**Human iPSC-derived neurons infected with herpes simplex virus 1: protein levels across dose and time [1-147 of 591]**

KOLF2.1J human iPSCs carrying a doxycycline-inducible neurogenin 2 gene were differentiated into neurons for 21 days. They were then exposed for two hours to herpes simplex virus 1 (strain F, grown in Vero cells) at a multiplicity of infection of 0.1, 1 or 5, or to virus diluent as a mock. Cultures were harvested 24 hours, 48 hours or 5 days afterwards. HSV-1 is a neurotropic alphaherpesvirus that can replicate lytically in neurons and suppresses host protein synthesis during infection.

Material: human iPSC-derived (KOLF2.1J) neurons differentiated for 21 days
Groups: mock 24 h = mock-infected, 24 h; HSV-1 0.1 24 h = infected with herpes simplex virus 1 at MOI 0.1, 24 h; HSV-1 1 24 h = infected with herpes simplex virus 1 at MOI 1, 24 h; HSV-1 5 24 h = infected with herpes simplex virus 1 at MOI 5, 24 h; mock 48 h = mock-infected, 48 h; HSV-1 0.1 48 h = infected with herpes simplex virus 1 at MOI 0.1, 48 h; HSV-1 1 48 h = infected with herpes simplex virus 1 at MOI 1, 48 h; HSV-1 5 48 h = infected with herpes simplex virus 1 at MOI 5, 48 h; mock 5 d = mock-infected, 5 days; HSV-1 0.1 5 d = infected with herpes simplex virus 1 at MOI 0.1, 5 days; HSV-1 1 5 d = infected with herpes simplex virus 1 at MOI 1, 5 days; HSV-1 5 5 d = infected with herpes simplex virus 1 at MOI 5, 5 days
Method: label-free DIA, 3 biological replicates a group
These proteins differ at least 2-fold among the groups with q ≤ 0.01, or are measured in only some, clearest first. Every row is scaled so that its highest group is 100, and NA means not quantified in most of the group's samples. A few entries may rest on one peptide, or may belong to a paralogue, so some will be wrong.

Symbol,Protein id,Protein name,Matched species,mock 24 h,HSV-1 0.1 24 h,HSV-1 1 24 h,HSV-1 5 24 h,mock 48 h,HSV-1 0.1 48 h,HSV-1 1 48 h,HSV-1 5 48 h,mock 5 d,HSV-1 0.1 5 d,HSV-1 1 5 d,HSV-1 5 5 d
UL51,P10235,Tegument protein UL51,Human herpesvirus 1,NA,5,26,51,NA,56,66,63,NA,99,100,90
FAU,P62861,Ubiquitin-like FUBI-ribosomal protein eS30 fusion protein,Homo sapiens,95,94,100,100,80,81,56,69,81,15,9,9
PQBP1,O60828,Polyglutamine-binding protein 1,Homo sapiens,84,71,86,100,81,76,77,90,95,41,10,32
MAP6,Q96JE9,Microtubule-associated protein 6,Homo sapiens,68,51,69,75,76,80,73,66,100,20,11,19
EPAS1,Q99814,Endothelial PAS domain-containing protein 1,Homo sapiens,100,68,76,68,61,57,48,62,57,18,13,19
SARNP,P82979,SAP domain-containing ribonucleoprotein,Homo sapiens,85,66,98,100,83,89,85,92,89,19,10,19
WIPF2,Q8TF74,WAS/WASL-interacting protein family member 2,Homo sapiens,93,86,94,100,94,89,88,85,99,26,14,21
ZFYVE19,Q96K21,Abscission/NoCut checkpoint regulator,Homo sapiens,45,100,49,42,46,49,41,61,47,13,8,14
MAPRE1,Q15691,Microtubule-associated protein RP/EB family member 1,Homo sapiens,93,82,94,98,96,98,98,96,100,40,27,38
NUCKS1,Q9H1E3,Nuclear ubiquitous casein and cyclin-dependent kinase substrate 1,Homo sapiens,11,5,13,15,17,11,18,17,20,100,74,91
CRACD,Q6ZU35,Capping protein-inhibiting regulator of actin dynamics,Homo sapiens,79,78,92,100,88,89,79,73,99,26,20,26
SERBP1,Q8NC51,SERPINE1 mRNA-binding protein 1,Homo sapiens,81,68,99,100,86,79,74,67,75,34,16,20
MAPT,P10636,Microtubule-associated protein tau,Homo sapiens,80,59,76,90,73,88,85,78,100,25,13,27
UL32,P10216,Packaging protein UL32,Human herpesvirus 1,NA,4,2,77,NA,68,70,90,NA,94,100,94
PRR36,Q9H6K5,Proline-rich protein 36,Homo sapiens,85,85,91,100,100,84,89,81,98,28,24,31
NES,P48681,Nestin,Homo sapiens,72,55,70,90,77,90,100,75,61,24,22,30
CCDC124,Q96CT7,Coiled-coil domain-containing protein 124,Homo sapiens,80,79,96,100,100,90,87,88,98,36,15,22
CDH2,P19022,Cadherin-2,Homo sapiens,68,61,74,62,68,100,87,75,68,28,14,16
LGMN,Q99538,Legumain,Homo sapiens,80,91,100,50,87,73,50,32,47,NA,10,NA
TRM3,P04295,Tripartite terminase subunit 3,Human herpesvirus 1,NA,14,NA,100,NA,83,77,82,NA,61,93,82
JPT2,Q9H910,Jupiter microtubule associated homolog 2,Homo sapiens,64,59,58,60,66,100,67,71,60,21,20,25
NEO1,Q92859,Neogenin,Homo sapiens,97,71,91,98,99,100,92,84,93,40,27,34
MAP2,P11137,Microtubule-associated protein 2,Homo sapiens,88,61,92,100,96,99,88,77,94,23,21,33
CDH4,P55283,Cadherin-4,Homo sapiens,83,75,100,64,83,86,89,68,84,19,NA,17
PRRC2C,Q9Y520,Protein PRRC2C,Homo sapiens,86,91,100,89,88,85,70,75,90,29,35,25
TNKS1BP1,Q9C0C2,182 kDa tankyrase-1-binding protein,Homo sapiens,73,53,72,77,84,100,84,81,79,20,22,29
RPS28,P62857,Small ribosomal subunit protein eS28,Homo sapiens,79,53,99,100,80,95,76,68,65,30,17,19
CDV3,Q9UKY7,Protein CDV3 homolog,Homo sapiens,76,32,92,100,85,99,76,85,94,21,13,28
GPRIN1,Q7Z2K8,G protein-regulated inducer of neurite outgrowth 1,Homo sapiens,77,35,69,76,83,100,88,65,86,28,21,29
LRRC4B,Q9NT99,Leucine-rich repeat-containing protein 4B,Homo sapiens,97,99,100,98,89,90,81,92,99,36,31,30
UL45,P10229,Envelope protein UL45,Human herpesvirus 1,NA,8,3,97,NA,80,87,98,NA,100,91,83
US3,P04413,Serine/threonine-protein kinase US3,Human herpesvirus 1,NA,9,2,62,NA,72,66,56,NA,81,100,82
TMEM132E,Q6IEE7,Transmembrane protein 132E,Homo sapiens,79,78,93,95,90,94,80,84,100,37,29,34
CEP170,Q5SW79,Centrosomal protein of 170 kDa,Homo sapiens,85,69,86,100,86,90,78,69,91,37,30,38
MAP4,P27816,Microtubule-associated protein 4,Homo sapiens,78,44,70,85,80,100,91,68,80,27,19,35
CTTN,Q14247,Src substrate cortactin,Homo sapiens,97,46,75,97,84,100,87,71,82,30,19,27
HSPA6/HSPA7,P17066,Heat shock 70 kDa protein 6,Homo sapiens,87,2,100,72,72,70,98,23,98,86,93,62
ZDHHC5,Q9C0B5,Palmitoyltransferase ZDHHC5,Homo sapiens,78,93,90,100,93,96,82,85,91,25,21,40
US10,D3YPD5,Virion protein US10,Human herpesvirus 1,NA,10,5,100,NA,88,82,72,NA,83,97,86
DNAJC9,Q8WXX5,DnaJ homolog subfamily C member 9,Homo sapiens,80,93,100,87,80,67,55,65,88,42,22,36
CNTNAP2,Q9UHC6,Contactin-associated protein-like 2,Homo sapiens,81,59,95,91,100,94,77,76,96,34,27,32
BTBD8,Q5XKL5,BTB/POZ domain-containing protein 8,Homo sapiens,74,82,100,86,89,83,73,63,96,30,20,32
GGA1,Q9UJY5,ADP-ribosylation factor-binding protein GGA1,Homo sapiens,100,83,90,90,96,89,83,93,86,43,32,39
CCDC43,Q96MW1,Coiled-coil domain-containing protein 43,Homo sapiens,93,79,91,100,92,85,79,87,95,35,29,33
ASTN1,O14525,Astrotactin-1,Homo sapiens,85,89,87,73,92,87,89,76,100,29,25,32
CAST,P20810,Calpastatin,Homo sapiens,85,89,89,82,97,97,68,68,100,22,NA,NA
RPS29,P62273,Small ribosomal subunit protein uS14,Homo sapiens,69,9,100,58,70,63,57,56,49,18,8,7
UL26,P10210,Capsid scaffolding protein,Human herpesvirus 1,NA,6,3,99,NA,83,86,100,NA,84,85,93
UL9,P10193,Replication origin-binding protein,Human herpesvirus 1,NA,10,4,86,NA,71,70,72,NA,66,100,83
CTSB,P07858,Cathepsin B,Homo sapiens,79,81,100,97,94,98,80,83,97,40,43,38
UL7,P10191,Cytoplasmic envelopment protein 1,Human herpesvirus 1,NA,7,4,87,NA,84,83,82,NA,92,100,89
ICP0,P08393,E3 ubiquitin-protein ligase ICP0,Human herpesvirus 1,NA,12,5,100,NA,87,70,83,NA,41,45,71
CALB1,P05937,Calbindin,Homo sapiens,89,65,89,100,80,79,83,92,67,51,28,42
CADM4,Q8NFZ8,Cell adhesion molecule 4,Homo sapiens,75,51,82,70,81,100,70,66,99,22,19,44
BCAM,P50895,Basal cell adhesion molecule,Homo sapiens,89,62,91,90,95,100,98,79,93,33,29,29
UL14,P04291,Tegument protein UL14,Human herpesvirus 1,NA,5,11,99,NA,79,84,100,NA,83,98,82
UL55,P10239,Tegument protein UL55,Human herpesvirus 1,NA,9,38,92,NA,83,81,100,NA,87,94,92
RPS19,P39019,Small ribosomal subunit protein eS19,Homo sapiens,95,87,100,80,85,80,59,71,70,41,32,32
UL13,P04290,Serine/threonine-protein kinase UL13,Human herpesvirus 1,NA,10,NA,93,NA,82,78,91,NA,97,100,96
NRCAM,Q92823,Neuronal cell adhesion molecule,Homo sapiens,77,62,100,85,100,87,79,67,90,28,23,37
CLIP1,P30622,CAP-Gly domain-containing linker protein 1,Homo sapiens,84,75,87,86,82,100,91,87,92,45,34,39
SNW1,Q13573,SNW domain-containing protein 1,Homo sapiens,86,89,90,78,87,77,60,65,100,25,25,37
ANXA1,P04083,Annexin A1,Homo sapiens,23,20,25,31,59,52,59,45,50,100,87,36
ESRRB,O95718,Steroid hormone receptor ERR2,Homo sapiens,100,66,83,62,52,16,21,20,23,NA,15,16
ANXA4,P09525,Annexin A4,Homo sapiens,34,27,30,28,66,50,54,32,70,100,94,45
RPS21,P63220,Small ribosomal subunit protein eS21,Homo sapiens,99,76,93,81,86,100,72,82,69,43,26,30
NHERF2,Q15599,Na(+)/H(+) exchange regulatory cofactor NHE-RF2,Homo sapiens,100,98,98,72,90,84,89,68,99,35,25,53
TOMM20,Q15388,Mitochondrial import receptor subunit TOM20 homolog,Homo sapiens,53,3,65,83,62,58,98,12,72,100,87,61
TSC22D1,Q15714,TSC22 domain family protein 1,Homo sapiens,51,67,50,65,67,84,100,66,50,13,24,31
WBP4,O75554,WW domain-binding protein 4,Homo sapiens,60,NA,58,71,68,64,100,83,75,29,14,33
ADAM11,O75078,Disintegrin and metalloproteinase domain-containing protein 11,Homo sapiens,94,100,94,97,99,100,98,88,100,33,30,35
SH3BGRL,O75368,Adapter SH3BGRL,Homo sapiens,87,73,100,94,93,99,96,99,82,53,29,36
JPT1,Q9UK76,Jupiter microtubule associated homolog 1,Homo sapiens,38,24,40,53,77,100,79,40,78,17,13,27
TPP1,O14773,Tripeptidyl-peptidase 1,Homo sapiens,89,89,99,100,86,94,91,93,75,41,40,41
PPT1,P50897,Palmitoyl-protein thioesterase 1,Homo sapiens,84,77,100,87,73,94,78,62,80,32,40,38
NRXN2,Q9P2S2,Neurexin-2,Homo sapiens,84,87,100,81,90,79,77,75,88,47,44,50
CEP170B,Q9Y4F5,Centrosomal protein of 170 kDa protein B,Homo sapiens,100,92,95,93,90,97,80,72,100,39,36,39
BRINP3,Q76B58,BMP/retinoic acid-inducible neural-specific protein 3,Homo sapiens,100,69,88,80,90,75,75,85,100,29,NA,43
SNPH,O15079,Syntaphilin,Homo sapiens,77,68,92,78,85,86,78,71,100,41,32,37
SHANK2,Q9UPX8,SH3 and multiple ankyrin repeat domains protein 2,Homo sapiens,93,89,93,96,93,98,93,97,100,48,43,50
TMED3,Q9Y3Q3,Transmembrane emp24 domain-containing protein 3,Homo sapiens,89,6,72,89,84,77,94,94,100,88,85,79
SH3KBP1,Q96B97,SH3 domain-containing kinase-binding protein 1,Homo sapiens,80,67,94,68,76,77,70,81,100,39,34,32
FAM117B,Q6P1L5,Protein FAM117B,Homo sapiens,89,87,96,81,83,80,79,88,100,57,33,43
PLPPR3,Q6T4P5,Phospholipid phosphatase-related protein type 3,Homo sapiens,96,73,88,91,88,87,90,74,100,46,34,36
SLAIN2,Q9P270,SLAIN motif-containing protein 2,Homo sapiens,77,77,88,64,83,100,78,76,82,36,31,39
CCDC50,Q8IVM0,Coiled-coil domain-containing protein 50,Homo sapiens,58,51,74,77,92,82,69,48,100,26,20,35
SNCG,O76070,Gamma-synuclein,Homo sapiens,62,10,49,76,76,76,100,46,65,38,19,26
NLGN1,Q8N2Q7,Neuroligin-1,Homo sapiens,100,81,85,72,65,72,62,78,73,36,28,23
NRXN1,Q9ULB1,Neurexin-1,Homo sapiens,71,71,88,83,93,81,75,80,100,43,41,44
DNAH5/DNAH8,Q8TE73,Dynein axonemal heavy chain 5,Homo sapiens,18,6,27,32,33,32,53,37,30,72,100,51
FYTTD1,Q96QD9,UAP56-interacting factor,Homo sapiens,68,82,100,51,84,46,41,42,76,19,29,26
TRIR,Q9BQ61,Telomerase RNA component interacting RNase,Homo sapiens,47,100,75,34,54,50,31,47,53,26,19,24
AMFR,Q9UKV5,E3 ubiquitin-protein ligase AMFR,Homo sapiens,73,100,98,49,72,50,52,44,65,30,33,26
RPS15,P62841,Small ribosomal subunit protein uS19,Homo sapiens,89,100,96,79,79,93,67,81,71,45,35,39
AHDC1,Q5TGY3,Transcription factor Gibbin,Homo sapiens,71,100,78,48,83,70,57,38,62,20,53,40
PEA15,Q15121,Astrocytic phosphoprotein PEA-15,Homo sapiens,42,51,45,51,45,51,54,53,56,97,99,100
RPL36,Q9Y3U8,Large ribosomal subunit protein eL36,Homo sapiens,87,100,94,74,68,57,49,57,68,37,28,32
SMIM12,Q96EX1,Small integral membrane protein 12,Homo sapiens,78,100,62,32,50,42,12,NA,50,33,30,NA
PRSS3,P35030,Trypsin-3,Homo sapiens,NA,15,27,40,33,34,58,48,65,91,90,100
GPRIN2,O60269,G protein-regulated inducer of neurite outgrowth 2,Homo sapiens,9,7,14,11,18,25,23,11,19,61,100,37
MARCKS,P29966,Myristoylated alanine-rich C-kinase substrate,Homo sapiens,26,12,20,34,32,32,46,44,42,85,94,100
YBX1/YBX3/YBX2,P67809,Y-box-binding protein 1,Homo sapiens,86,64,75,69,100,91,65,37,100,26,15,28
SIRPB1/SIRPA,Q5TFQ8,Signal-regulatory protein beta-1 isoform 3,Homo sapiens,84,31,95,73,85,95,94,99,100,40,34,17
PRRC2A,P48634,Protein PRRC2A,Homo sapiens,84,79,100,91,91,88,81,76,96,38,42,60
SGTA,O43765,Small glutamine-rich tetratricopeptide repeat-containing protein alpha,Homo sapiens,38,39,36,47,40,47,52,47,46,79,100,92
PRRC2B,Q5JSZ5,Protein PRRC2B,Homo sapiens,73,82,100,62,80,61,48,39,74,29,25,13
ZNF207,O43670,BUB3-interacting and GLEBS motif-containing protein ZNF207,Homo sapiens,94,84,83,97,96,94,93,100,100,54,29,70
TMSB10,P63313,Thymosin beta-10,Homo sapiens,46,46,44,77,84,76,88,72,100,35,20,27
ABRACL,Q9P1F3,Costars family protein ABRACL,Homo sapiens,70,82,75,77,77,85,100,97,69,49,34,45
FABP3,P05413,"Fatty acid-binding protein, heart",Homo sapiens,69,60,83,73,100,95,74,72,96,67,32,45
UL24,P10208,Protein UL24,Human herpesvirus 1,NA,9,NA,100,NA,90,75,83,NA,85,80,63
PUDP,Q08623,Pseudouridine-5'-phosphatase,Homo sapiens,87,72,84,91,88,88,93,100,88,66,39,40
DCUN1D3,Q8IWE4,DCN1-like protein 3,Homo sapiens,40,41,46,45,50,54,64,61,56,100,92,100
AKAP12,Q02952,A-kinase anchor protein 12,Homo sapiens,64,54,78,83,78,94,100,82,76,37,31,51
NUFIP2,Q7Z417,FMR1-interacting protein NUFIP2,Homo sapiens,88,69,88,93,84,100,87,78,73,34,36,48
LGI4,Q8N135,Leucine-rich repeat LGI family member 4,Homo sapiens,100,17,21,22,NA,NA,21,24,NA,19,NA,29
TRM1,P06490,Tripartite terminase subunit 1,Human herpesvirus 1,NA,11,NA,100,NA,91,74,75,NA,65,91,55
CNTNAP5,Q8WYK1,Contactin-associated protein-like 5,Homo sapiens,77,76,93,94,96,100,89,68,92,40,39,43
BTF3,P20290,Transcription factor BTF3,Homo sapiens,100,47,63,54,67,66,37,46,56,24,17,38
RNF126,Q9BV68,E3 ubiquitin-protein ligase RNF126,Homo sapiens,21,10,19,18,41,40,52,32,36,69,73,100
C5orf24,Q7Z6I8,UPF0461 protein C5orf24,Homo sapiens,52,100,47,31,52,46,32,35,60,16,NA,NA
TACC2,O95359,Transforming acidic coiled-coil-containing protein 2,Homo sapiens,74,64,93,100,93,94,88,74,90,38,34,44
HABP4,Q5JVS0,Intracellular hyaluronan-binding protein 4,Homo sapiens,80,83,100,85,79,84,71,58,76,47,44,33
YTHDF2,Q9Y5A9,YTH domain-containing family protein 2,Homo sapiens,92,81,83,58,100,86,36,34,70,18,25,33
CYGB,Q8WWM9,Cytoglobin,Homo sapiens,88,82,100,85,96,99,91,77,85,60,48,48
CDKAL1,Q5VV42,Threonylcarbamoyladenosine tRNA methylthiotransferase,Homo sapiens,72,100,80,66,72,76,53,61,58,48,48,27
PPP1R18,Q6NYC8,Phostensin,Homo sapiens,83,74,85,94,86,100,87,96,87,45,42,46
CYP3A7/CYP3A4/CYP3A5,P24462,Cytochrome P450 3A7,Homo sapiens,32,45,45,25,67,61,52,28,80,100,82,39
gK,P68331,Envelope glycoprotein K,Human herpesvirus 1,NA,9,16,98,NA,80,87,100,NA,96,83,81
RIMS4,Q9H426,Regulating synaptic membrane exocytosis protein 4,Homo sapiens,75,86,100,39,81,40,28,31,74,21,23,NA
BRF2,Q9HAW0,Transcription factor IIIB 50 kDa subunit,Homo sapiens,100,48,34,33,31,28,30,36,32,26,30,NA
KTN1,Q86UP2,Kinectin,Homo sapiens,87,76,86,100,88,93,89,79,88,46,48,48
PITHD1,Q9GZP4,PITH domain-containing protein 1,Homo sapiens,82,83,85,84,90,91,83,92,100,56,43,52
MAGI1,Q96QZ7,"Membrane-associated guanylate kinase, WW and PDZ domain-containing protein 1",Homo sapiens,88,73,96,87,94,100,82,79,94,53,41,56
SLC7A3,Q8WY07,Cationic amino acid transporter 3,Homo sapiens,26,40,52,52,50,42,32,52,100,63,18,57
HSP90AA5P,Q58FG0,Putative heat shock protein HSP 90-alpha A5,Homo sapiens,13,18,NA,22,NA,NA,NA,NA,NA,100,NA,66
SEMA4B,Q9NPR2,Semaphorin-4B,Homo sapiens,94,100,97,65,84,81,79,76,85,45,41,49
SEMA7A,O75326,Semaphorin-7A,Homo sapiens,74,100,90,68,74,65,63,61,53,NA,25,NA
EIF1B/EIF1,O60739,Eukaryotic translation initiation factor 1b,Homo sapiens,65,100,89,85,63,76,67,72,87,43,49,40
SVBP,Q8N300,Small vasohibin-binding protein,Homo sapiens,63,20,100,75,74,74,57,40,97,27,16,40
CHTOP,Q9Y3Y2,Chromatin target of PRMT1 protein,Homo sapiens,55,45,74,79,59,84,51,35,100,39,24,35
RBM3,P98179,RNA-binding protein 3,Homo sapiens,100,71,99,64,60,82,82,46,38,30,26,27
ACYP1,P07311,Acylphosphatase-1,Homo sapiens,76,60,70,65,79,77,100,85,79,53,35,41
SMPD1,P17405,Sphingomyelin phosphodiesterase,Homo sapiens,94,89,100,54,81,67,46,49,51,34,30,31
WASHC2A/WASHC2C,Q641Q2,WASH complex subunit 2A,Homo sapiens,76,63,97,99,100,100,83,86,97,23,26,48
FADS2,O95864,Acyl-CoA 6-desaturase,Homo sapiens,47,93,100,36,66,38,30,29,44,24,26,19
RPL39P5/RPL39,Q59GN2,Putative ribosomal protein eL39-like 5,Homo sapiens,82,100,58,49,57,45,25,27,53,NA,NA,NA

Viral proteins such as the tegument protein UL51, the packaging protein UL32, the envelope protein UL45 and the terminase subunit TRM3 rise with dose at 24 hours and are abundant at every dose by 48 hours. At 5 days, every infected dose shows a steep loss of neuronal cytoskeletal and adhesion proteins, including MAP2, tau (MAPT), MAP6, MAPRE1, nestin and N-cadherin, along with ribosomal FAU and RPS28, while NUCKS1 rises several-fold. At 48 hours the highest dose already carries abundant viral protein, but most of these host proteins stay close to mock. The host changes therefore lag behind viral accumulation and may partly reflect cytopathic loss of neurites or cells rather than regulation. The three replicates per condition are separate cultures of one iPSC line from a single donor, so they do not capture variation between individuals.